Whole-cell proteome of budding yeast wild type and gid4, gid9 and gid11 deletion strains on glucose and on ethanol [1-231 of 927]

Saccharomyces cerevisiae wild type and strains lacking Gid4, Gid9 or Gid11 were grown on glucose or on ethanol as the carbon source, and whole-cell proteins were measured. These three genes encode parts of the GID (CTLH) ubiquitin ligase. Gid9 is a core subunit that carries RING-like activity. Gid4 is the substrate receptor that targets gluconeogenic enzymes for degradation when cells return to glucose, and Gid11 is a receptor expressed on ethanol that recognises substrates with N-terminal threonine degrons.

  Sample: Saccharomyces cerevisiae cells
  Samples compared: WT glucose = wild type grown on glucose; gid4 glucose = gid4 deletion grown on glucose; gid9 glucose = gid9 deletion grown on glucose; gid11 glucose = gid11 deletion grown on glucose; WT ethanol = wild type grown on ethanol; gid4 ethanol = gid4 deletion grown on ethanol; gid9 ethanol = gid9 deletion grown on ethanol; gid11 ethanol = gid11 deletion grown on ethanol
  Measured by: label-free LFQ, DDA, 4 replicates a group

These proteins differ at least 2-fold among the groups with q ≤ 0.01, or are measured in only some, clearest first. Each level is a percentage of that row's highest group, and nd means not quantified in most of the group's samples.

Gene	Protein id	Protein	WT glucose	gid4 glucose	gid9 glucose	gid11 glucose	WT ethanol	gid4 ethanol	gid9 ethanol	gid11 ethanol
ADH2	P00331	Alcohol dehydrogenase 2	<1	<1	<1	<1	100	99	96	87
ICL1	P28240	Isocitrate lyase	<1	<1	<1	<1	96	91	100	89
MLS1	P30952	Malate synthase 1	<1	<1	<1	<1	100	92	94	93
ACS1	Q01574	Acetyl-coenzyme A synthetase 1	<1	<1	<1	<1	62	85	100	94
INO1	P11986	Inositol-3-phosphate synthase	<1	<1	<1	<1	95	93	100	73
GDH2	P33327	NAD-specific glutamate dehydrogenase	<1	<1	<1	<1	88	90	100	76
HSP26	P15992	Heat shock protein 26	<1	<1	<1	<1	58	59	61	100
RGI1	P40043	Respiratory growth induced protein 1	1	<1	<1	<1	81	85	96	100
NQM1	P53228	Transaldolase NQM1	<1	<1	nd	<1	67	69	74	100
ACH1	P32316	Acetyl-CoA hydrolase	1	1	1	1	95	89	90	100
PCK1	P10963	Phosphoenolpyruvate carboxykinase (ATP)	<1	<1	<1	<1	91	94	100	92
ARO9	P38840	Aromatic amino acid aminotransferase 2	1	<1	<1	2	100	96	67	95
CAR2	P07991	Ornithine aminotransferase	<1	<1	<1	<1	100	93	88	100
OM45	P16547	Mitochondrial outer membrane protein OM45	<1	<1	<1	<1	90	86	97	100
CTT1	P06115	Catalase T	<1	<1	<1	<1	48	38	36	100
GUT2	P32191	Glycerol-3-phosphate dehydrogenase, mitochondrial	2	2	2	2	69	92	91	100
ARO10	Q06408	Transaminated amino acid decarboxylase	<1	<1	<1	<1	35	36	100	10
NDI1	P32340	Rotenone-insensitive NADH-ubiquinone oxidoreductase, mitochondrial	2	2	2	3	100	92	86	91
ALD4	P46367	Potassium-activated aldehyde dehydrogenase, mitochondrial	4	3	3	4	96	100	93	97
GPH1	P06738	Glycogen phosphorylase	4	2	2	4	92	90	94	100
CIT2	P08679	Citrate synthase, peroxisomal	4	3	3	3	71	66	92	100
PDH1	Q12428	Probable 2-methylcitrate dehydratase	<1	<1	<1	<1	100	92	88	93
MDH2	P22133	Malate dehydrogenase, cytoplasmic	3	12	13	3	84	96	100	88
IDP2	P41939	Isocitrate dehydrogenase [NADP] cytoplasmic	nd	nd	nd	<1	87	35	65	100
AMS1	P22855	Alpha-mannosidase	<1	<1	<1	<1	58	61	46	100
SDH1	Q00711	Succinate dehydrogenase [ubiquinone] flavoprotein subunit, mitochondrial	3	3	3	4	100	96	90	91
YAT2	P40017	Carnitine O-acetyltransferase YAT2	<1	<1	<1	<1	88	87	90	100
SDH2	P21801	Succinate dehydrogenase [ubiquinone] iron-sulfur subunit, mitochondrial	3	3	3	4	100	82	74	85
GLC3	P32775	1,4-alpha-glucan-branching enzyme	<1	nd	<1	<1	71	79	64	100
CIT1	P00890	Citrate synthase, mitochondrial	6	7	6	6	100	99	91	100
GDB1	Q06625	Glycogen debranching enzyme	<1	<1	1	<1	95	84	100	96
YMR196W	Q04336	Uncharacterized protein YMR196W	6	4	3	6	84	77	74	100
MSC1	Q03104	Meiotic sister chromatid recombination protein 1	3	2	3	3	63	62	76	100
MDH1	P17505	Malate dehydrogenase, mitochondrial	7	7	7	8	100	94	92	98
CYT1	P07143	Cytochrome c1, heme protein, mitochondrial	8	7	8	10	98	100	90	95
PRX1	P34227	Peroxiredoxin PRX1, mitochondrial	7	7	7	8	85	84	86	100
PGM2	P37012	Phosphoglucomutase 2	7	6	6	8	75	73	79	100
KGD2	P19262	Dihydrolipoyllysine-residue succinyltransferase component of 2-oxoglutarate dehydrogenase complex, mitochondrial	7	6	7	8	99	95	92	100
QCR7	P00128	Cytochrome b-c1 complex subunit 7, mitochondrial	7	6	6	9	94	94	85	100
KGD1	P20967	2-oxoglutarate dehydrogenase, mitochondrial	9	9	9	10	100	96	94	98
QCR2	P07257	Cytochrome b-c1 complex subunit 2, mitochondrial	9	9	9	10	100	93	90	93
MCR1	P36060	NADH-cytochrome b5 reductase 2	10	9	9	10	92	89	89	100
OM14	P38325	Mitochondrial outer membrane protein OM14	6	5	5	6	94	90	87	100
AAC1	P04710	ADP,ATP carrier protein 1	8	8	7	10	100	88	77	97
COX5A	P00424	Cytochrome c oxidase subunit 5A, mitochondrial	5	3	2	2	100	92	77	92
COR1	P07256	Cytochrome b-c1 complex subunit 1, mitochondrial	11	10	10	11	100	95	90	89
YMR31	P19955	Alpha-ketoglutarate dehydrogenase subunit 4, mitochondrial	7	6	7	7	89	83	80	100
SSA4	P22202	Heat shock protein SSA4	3	4	4	6	51	50	46	100
YMR090W	Q04304	UPF0659 protein YMR090W	3	2	<1	2	61	58	58	100
CYC1	P00044	Cytochrome c isoform 1	8	6	6	7	98	100	95	99
ATP4	P05626	ATP synthase subunit 4, mitochondrial	12	11	11	12	100	93	95	100
ECM4	P36156	Glutathione S-transferase omega-like 2	2	2	3	3	88	76	82	100
GLK1	P17709	Glucokinase-1	11	10	10	13	91	90	91	100
AIM17	P23180	Probable oxidoreductase AIM17	10	15	16	11	73	76	98	100
NDE1	P40215	External NADH-ubiquinone oxidoreductase 1, mitochondrial	13	12	12	13	100	96	93	94
QCR10	P37299	Cytochrome b-c1 complex subunit 10, mitochondrial	7	5	8	7	100	93	94	100
ODC1	Q03028	Mitochondrial 2-oxodicarboxylate carrier 1	nd	<1	nd	nd	100	51	82	62
YNR034W-A	Q3E841	Uncharacterized protein YNR034W-A	3	1	<1	nd	51	33	47	100
HXK1	P04806	Hexokinase-1	13	10	10	17	79	81	86	100
PBI2	P01095	Protease B inhibitor 1	7	5	5	9	84	92	100	84
TDH1	P00360	Glyceraldehyde-3-phosphate dehydrogenase 1	5	4	4	8	57	61	54	100
RTN2	Q12443	Reticulon-like protein 2	1	nd	nd	nd	56	65	74	100
RIP1	P08067	Cytochrome b-c1 complex subunit Rieske, mitochondrial	9	10	9	11	100	95	94	99
BAT2	P47176	Branched-chain-amino-acid aminotransferase, cytosolic	12	23	25	11	74	77	100	86
TSL1	P38427	Trehalose synthase complex regulatory subunit TSL1	14	13	13	17	82	85	88	100
COX13	P32799	Cytochrome c oxidase subunit 13, mitochondrial	8	8	8	9	100	94	83	79
SDH4	P37298	Succinate dehydrogenase [ubiquinone] cytochrome b small subunit, mitochondrial	nd	1	<1	2	100	100	63	67
ATP1	P07251	ATP synthase subunit alpha, mitochondrial	14	14	14	16	97	100	98	93
BIO2	P32451	Biotin synthase, mitochondrial	3	5	5	2	92	100	87	96
MIR1	P23641	Mitochondrial phosphate carrier protein	13	12	13	14	99	100	95	94
ATP17	Q06405	ATP synthase subunit f, mitochondrial	8	8	7	9	92	85	80	100
ATP2	P00830	ATP synthase subunit beta, mitochondrial	15	15	15	16	100	100	96	94
YGP1	P38616	Protein YGP1	5	3	3	5	80	70	80	100
ARI1	P53111	NADPH-dependent aldehyde reductase ARI1	100	96	84	68	10	9	11	12
GUT1	P32190	Glycerol kinase	9	9	8	4	84	100	84	76
ATP20	Q12233	ATP synthase subunit g, mitochondrial	6	7	8	8	100	85	89	89
GLY1	P37303	Low specificity L-threonine aldolase	90	90	100	93	12	11	84	9
CMK1	P27466	Calcium/calmodulin-dependent protein kinase I	8	7	6	9	97	92	98	100
DCS2	Q12123	Inactive diphosphatase DCS2	2	3	2	2	72	68	76	100
COX12	Q01519	Cytochrome c oxidase subunit 12, mitochondrial	3	2	2	5	77	100	84	77
SNZ1	Q03148	Pyridoxal 5'-phosphate synthase subunit SNZ1	2	2	<1	2	55	73	100	90
FUM1	P08417	Fumarate hydratase, mitochondrial	15	16	16	16	97	99	94	100
DLD1	P32891	D-lactate dehydrogenase [cytochrome] 1, mitochondrial	10	12	11	11	87	98	100	89
COX9	P07255	Cytochrome c oxidase subunit 9, mitochondrial	nd	3	4	3	100	92	79	85
GPP1	P41277	Glycerol-1-phosphate phosphohydrolase 1	100	92	81	66	11	11	19	12
ATP15	P21306	ATP synthase subunit epsilon, mitochondrial	10	10	11	12	100	95	99	100
SDH3	P33421	Succinate dehydrogenase [ubiquinone] cytochrome b subunit, mitochondrial	5	4	5	5	100	92	84	93
ATP5	P09457	ATP synthase subunit 5, mitochondrial	13	14	14	15	99	95	93	100
ATP3	P38077	ATP synthase subunit gamma, mitochondrial	15	16	15	16	97	98	100	92
ATP18	P81450	ATP synthase subunit J, mitochondrial	4	3	3	6	100	89	80	70
AIM41	Q12032	Altered inheritance of mitochondria protein 41, mitochondrial	6	3	4	9	75	74	78	100
HBT1	Q07653	Protein HBT1	1	1	1	nd	58	50	56	100
GSY1	P23337	Glycogen [starch] synthase isoform 1	6	3	2	4	100	96	97	92
PET9	P18239	ADP,ATP carrier protein 2	12	12	12	13	100	99	90	91
REE1	P40893	Regulation of enolase protein 1	16	20	18	14	84	84	87	100
MHO1	P47085	MEMO1 family protein MHO1	nd	nd	nd	1	89	74	100	92
COX2	P00410	Cytochrome c oxidase subunit 2	12	12	12	13	100	89	90	78
ATP7	P30902	ATP synthase subunit d, mitochondrial	11	12	13	13	98	94	92	100
TIM11	P81449	ATP synthase subunit e, mitochondrial	11	11	13	13	98	100	94	96
FOX2	Q02207	Peroxisomal hydratase-dehydrogenase-epimerase	nd	5	6	<1	74	80	83	100
VHT1	P53241	Vitamin H transporter	8	2	3	nd	97	100	82	55
LPD1	P09624	Dihydrolipoyl dehydrogenase, mitochondrial	17	17	17	18	99	94	99	100
QCR6	P00127	Cytochrome b-c1 complex subunit 6, mitochondrial	8	8	10	9	94	100	99	93
NCA2	Q12374	Nuclear control of ATPase protein 2	9	7	3	5	94	96	86	100
HSP78	P33416	Heat shock protein 78, mitochondrial	18	16	17	19	80	85	77	100
UGA2	P38067	Succinate-semialdehyde dehydrogenase [NADP(+)]	9	11	10	10	76	78	85	100
HSP42	Q12329	Heat shock protein 42	13	10	10	14	60	57	66	100
TFS1	P14306	Carboxypeptidase Y inhibitor	15	10	9	15	76	78	82	100
LSC2	P53312	Succinate--CoA ligase [ADP-forming] subunit beta, mitochondrial	17	26	29	21	93	100	89	89
ALD3	P54114	Aldehyde dehydrogenase [NAD(P)+] 2	3	2	1	2	29	28	28	100
SOD2	P00447	Superoxide dismutase [Mn], mitochondrial	17	16	17	18	90	86	87	100
GCV1	P48015	Aminomethyltransferase, mitochondrial	18	17	19	20	76	72	100	92
HSP104	P31539	Heat shock protein 104	18	17	17	19	77	76	76	100
SDA1	P53313	Protein SDA1	100	81	90	72	7	5	6	9
NNR1	P40165	NAD(P)H-hydrate epimerase	13	8	6	13	75	72	78	100
IDH1	P28834	Isocitrate dehydrogenase [NAD] subunit 1, mitochondrial	20	24	25	22	100	99	94	98
GAD1	Q04792	Glutamate decarboxylase	17	13	12	19	74	69	77	100
PRB1	P09232	Cerevisin	13	12	13	14	76	74	85	100
YLR345W	Q06137	Putative 6-phosphofructo-2-kinase/fructose-2,6-bisphosphatase YLR345W	4	6	4	11	96	75	93	100
GPT2	P36148	Glycerol-3-phosphate O-acyltransferase 2	15	13	15	16	100	92	97	99
BIO3	P50277	Adenosylmethionine-8-amino-7-oxononanoate aminotransferase	3	3	6	9	78	76	96	100
SSE2	P32590	Heat shock protein homolog SSE2	17	14	14	19	75	71	74	100
SOL4	P53315	6-phosphogluconolactonase 4	9	5	5	5	59	75	66	100
HSP12	P22943	12 kDa heat shock protein	7	5	4	7	84	87	82	100
ATP16	Q12165	ATP synthase subunit delta, mitochondrial	12	14	13	12	89	100	87	100
GPX2	P38143	Glutathione peroxidase-like peroxiredoxin 2	96	100	92	98	18	16	15	22
COX4	P04037	Cytochrome c oxidase subunit 4, mitochondrial	20	19	20	19	94	100	95	79
MPM1	P40364	Mitochondrial peculiar membrane protein 1	5	3	6	2	81	80	92	100
COX20	Q04935	Cytochrome c oxidase assembly protein COX20, mitochondrial	7	17	8	5	91	98	71	100
MIC60	P36112	MICOS complex subunit MIC60	21	23	22	22	100	93	94	93
XKS1	P42826	Xylulose kinase	9	6	6	7	85	98	100	96
WTM1	Q12363	Transcriptional modulator WTM1	18	21	23	21	82	86	100	91
HFD1	Q04458	Fatty aldehyde dehydrogenase HFD1	19	19	17	20	94	91	96	100
ETR1	P38071	Enoyl-[acyl-carrier-protein] reductase, mitochondrial	23	23	24	25	83	85	85	100
GPA2	P10823	Guanine nucleotide-binding protein alpha-2 subunit	21	9	15	5	100	88	93	99
PET10	P36139	Protein PET10	11	10	12	13	68	71	80	100
LIA1	P47120	Deoxyhypusine hydroxylase	100	95	86	70	20	21	20	17
DBP2	P24783	ATP-dependent RNA helicase DBP2	93	100	98	93	24	25	26	26
POR1	P04840	Non-selective voltage-gated ion channel 1	23	26	26	24	100	99	100	99
COX6	P00427	Cytochrome c oxidase subunit 6, mitochondrial	15	19	18	20	93	100	87	77
MIC27	P50945	MICOS complex subunit MIC27	6	nd	7	4	88	81	89	100
THI6	P41835	Thiamine biosynthetic bifunctional enzyme	8	13	11	10	75	68	77	100
VID30	P53076	GID complex subunit 1	7	12	11	nd	76	96	95	100
PYC1	P11154	Pyruvate carboxylase 1	23	33	34	20	99	100	95	91
GOR1	P53839	Glyoxylate reductase 1	24	23	22	25	82	89	100	100
YPR127W	Q06494	Putative pyridoxal reductase	16	16	15	13	68	70	56	100
YNK1	P36010	Nucleoside diphosphate kinase	22	20	20	22	94	95	96	100
YGR250C	P53316	Uncharacterized RNA-binding protein YGR250C	7	6	8	8	91	100	86	92
ZTA1	P38230	Probable quinone oxidoreductase	18	16	17	19	85	81	77	100
ACO1	P19414	Aconitate hydratase, mitochondrial	26	28	28	26	100	94	87	82
PEP4	P07267	Saccharopepsin	24	23	22	23	93	89	98	100
MIC10	Q96VH5	MICOS complex subunit MIC10	21	17	20	20	96	99	100	89
ARG8	P18544	Acetylornithine aminotransferase, mitochondrial	98	99	100	89	30	30	26	32
HXT3	P32466	Low-affinity glucose transporter HXT3	75	87	100	62	nd	nd	3	nd
MRD1	Q06106	Multiple RNA-binding domain-containing protein 1	99	100	83	79	8	8	12	6
CPA1	P07258	Carbamoyl phosphate synthase arginine-specific small chain	95	98	100	78	11	10	26	35
IDH2	P28241	Isocitrate dehydrogenase [NAD] subunit 2, mitochondrial	27	30	30	30	100	98	98	98
RNY1	Q02933	Ribonuclease T2-like	nd	5	nd	6	69	71	70	100
MBA1	P38300	Inner membrane mitoribosome receptor MBA1, mitochondrial	19	21	19	22	100	90	91	89
GPM2	Q12008	Phosphoglycerate mutase 2	24	20	17	18	71	76	90	100
LAP3	Q01532	Cysteine proteinase 1, mitochondrial	25	27	27	26	85	90	96	100
YAT1	P80235	Putative mitochondrial carnitine O-acetyltransferase	nd	nd	nd	2	95	97	100	90
SRO9	P25567	RNA-binding protein SRO9	94	96	100	94	24	25	28	19
DCS1	Q06151	m7GpppX diphosphatase	26	26	25	28	84	87	91	100
SDS24	P38314	Protein SDS24	22	20	20	26	90	86	90	100
NNR2	P36059	ATP-dependent (S)-NAD(P)H-hydrate dehydratase	17	18	17	18	72	75	72	100
NDE2	Q07500	External NADH-ubiquinone oxidoreductase 2, mitochondrial	nd	nd	nd	3	76	98	92	100
GSY2	P27472	Glycogen [starch] synthase isoform 2	22	21	21	26	100	97	86	97
DOT6	P40059	Transcriptional regulatory protein DOT6	100	45	76	83	3	5	6	nd
YNL108C	P53929	Uncharacterized protein YNL108C	100	95	85	66	24	22	19	22
NCE103	P53615	Carbonic anhydrase	22	25	26	13	97	100	90	71
SER2	P42941	Phosphoserine phosphatase	100	95	83	66	14	20	13	17
ALD2	P47771	Aldehyde dehydrogenase [NAD(P)+] 1	21	22	23	24	89	80	81	100
COQ9	Q05779	Ubiquinone biosynthesis protein COQ9, mitochondrial	nd	nd	3	8	81	63	78	100
PUT2	P07275	Delta-1-pyrroline-5-carboxylate dehydrogenase, mitochondrial	27	27	28	29	100	98	91	94
HCA4	P20448	ATP-dependent RNA helicase HCA4	80	100	100	75	10	15	13	6
SSA2	P10592	Heat shock protein SSA2	89	100	99	98	26	27	24	30
AIM24	P47127	Altered inheritance of mitochondria protein 24, mitochondrial	25	24	24	26	96	95	92	100
FIS1	P40515	Mitochondrial fission 1 protein	26	21	24	28	97	100	96	94
SOL3	P38858	6-phosphogluconolactonase 3	100	86	77	69	25	25	25	25
ARG3	P05150	Ornithine carbamoyltransferase	96	98	100	87	26	26	24	31
SAM1	P10659	S-adenosylmethionine synthase 1	95	97	100	89	27	28	26	24
PNC1	P53184	Nicotinamidase	27	24	24	28	86	81	82	100
SDT1	P53078	Suppressor of disruption of TFIIS	85	100	85	54	8	10	34	33
NSR1	P27476	Nuclear localization sequence-binding protein	97	94	100	95	28	31	27	29
ENO1	P00924	Enolase 1	18	16	15	24	66	69	67	100
PMC1	P38929	Calcium-transporting ATPase 2	18	9	9	11	93	88	100	96
SDS23	P53172	Protein SDS23	31	32	30	29	96	91	100	90
NOG1	Q02892	Nucleolar GTP-binding protein 1	100	97	96	94	33	34	33	28
TPS2	P31688	Trehalose-phosphatase	30	26	27	32	80	77	83	100
COX7	P10174	Cytochrome c oxidase subunit 7, mitochondrial	nd	nd	4	4	100	76	75	85
YLR179C	Q06252	Uncharacterized protein YLR179C	100	84	74	74	23	24	22	20
TES1	P41903	Peroxisomal acyl-coenzyme A thioester hydrolase 1	13	18	21	20	99	95	100	88
UGA1	P17649	4-aminobutyrate aminotransferase	27	28	27	28	83	81	88	100
RNR1	P21524	Ribonucleoside-diphosphate reductase large chain 1	94	93	89	100	30	32	29	20
CTA1	P15202	Peroxisomal catalase A	nd	7	nd	nd	90	99	100	88
PST2	Q12335	Protoplast secreted protein 2	28	27	27	26	98	100	97	97
HAS1	Q03532	ATP-dependent RNA helicase HAS1	100	99	99	89	35	39	36	30
YLR149C	Q99296	Uncharacterized protein YLR149C	nd	nd	nd	nd	4	7	100	nd
TPS1	Q00764	Alpha,alpha-trehalose-phosphate synthase [UDP-forming] 56 kDa subunit	28	27	26	31	79	77	84	100
GCY1	P14065	Glycerol 2-dehydrogenase (NADP(+))	26	24	26	22	72	72	83	100
LSC1	P53598	Succinate--CoA ligase [ADP-forming] subunit alpha, mitochondrial	27	29	29	30	92	100	92	87
NNT1	Q05874	Protein N-terminal and lysine N-methyltransferase EFM7	100	95	88	76	24	27	27	27
THI20	Q08224	Hydroxymethylpyrimidine/phosphomethylpyrimidine kinase THI20	6	nd	10	11	73	63	84	100
DLD3	P39976	D-2-hydroxyglutarate--pyruvate transhydrogenase DLD3	69	99	100	70	24	25	40	40
YML131W	Q03102	Uncharacterized membrane protein YML131W	27	31	30	24	100	97	91	92
APE1	P14904	Vacuolar aminopeptidase 1	27	27	27	28	88	89	90	100
GPP2	P40106	Glycerol-1-phosphate phosphohydrolase 2	100	78	68	67	28	25	39	24
TDA10	P42938	Probable ATP-dependent kinase TDA10	29	26	25	26	93	97	88	100
URA1	P28272	Dihydroorotate dehydrogenase (fumarate)	98	100	93	84	27	27	28	32
GDH3	P39708	NADP-specific glutamate dehydrogenase 2	5	nd	nd	nd	52	49	100	100
DUR1,2	P32528	Urea amidolyase	nd	nd	nd	1	2	3	9	100
NTH1	P32356	Cytosolic neutral trehalase	29	30	30	32	84	80	85	100
SSA1	P10591	Heat shock protein SSA1	31	28	29	33	99	100	92	97
YJR096W	P47137	Uncharacterized oxidoreductase YJR096W	10	12	14	15	75	75	73	100
FMP40	Q08968	Protein adenylyltransferase SelO, mitochondrial	nd	3	4	14	66	67	70	100
PEX11	Q12462	Peroxisomal membrane protein PMP27	26	25	25	26	100	95	91	96
PMA1	P05030	Plasma membrane ATPase 1	97	100	94	58	29	30	24	23
MDL2	P33311	ATP-dependent permease MDL2, mitochondrial	8	12	9	12	85	94	97	100
POM33	Q12164	Pore membrane protein of 33 kDa	31	28	30	33	92	92	100	98
PCS60	P38137	Oxalate--CoA ligase	31	32	33	30	97	100	100	91
YAK1	P14680	Dual specificity protein kinase YAK1	12	14	9	17	64	61	73	100
RIX7	Q07844	Ribosome biogenesis ATPase RIX7	100	97	97	80	11	18	16	13
DNM1	P54861	Dynamin-related protein DNM1	35	38	35	37	100	99	96	95
PNO1	Q99216	Pre-rRNA-processing protein PNO1	100	98	96	97	27	30	28	23
CAR1	P00812	Arginase	32	29	30	28	93	100	99	90
GUK1	P15454	Guanylate kinase	100	95	83	68	31	32	31	28
TUF1	P02992	Elongation factor Tu, mitochondrial	32	32	31	36	100	94	97	95
ATG42	P38109	Vacuolar serine-type carboxypeptidase ATG42	28	27	24	31	90	91	82	100
GGA1	Q06336	ADP-ribosylation factor-binding protein GGA1	21	20	18	26	85	88	82	100
PYP1	P53981	Polyol phosphate phosphatase PYP1	100	89	76	68	31	32	33	28

Enzymes of the glyoxylate cycle and gluconeogenesis (isocitrate lyase ICL1, malate synthase MLS1, PCK1), along with ADH2 and ACS1, were barely detected on glucose but were high on ethanol in every strain, as expected for glucose-repressed genes. Cytoplasmic malate dehydrogenase MDH2, a known GID target, reaches 12–13% of its peak in the gid4 and gid9 strains on glucose, against about 3% in wild type and gid11. This fits Gid4-dependent degradation of gluconeogenic enzymes.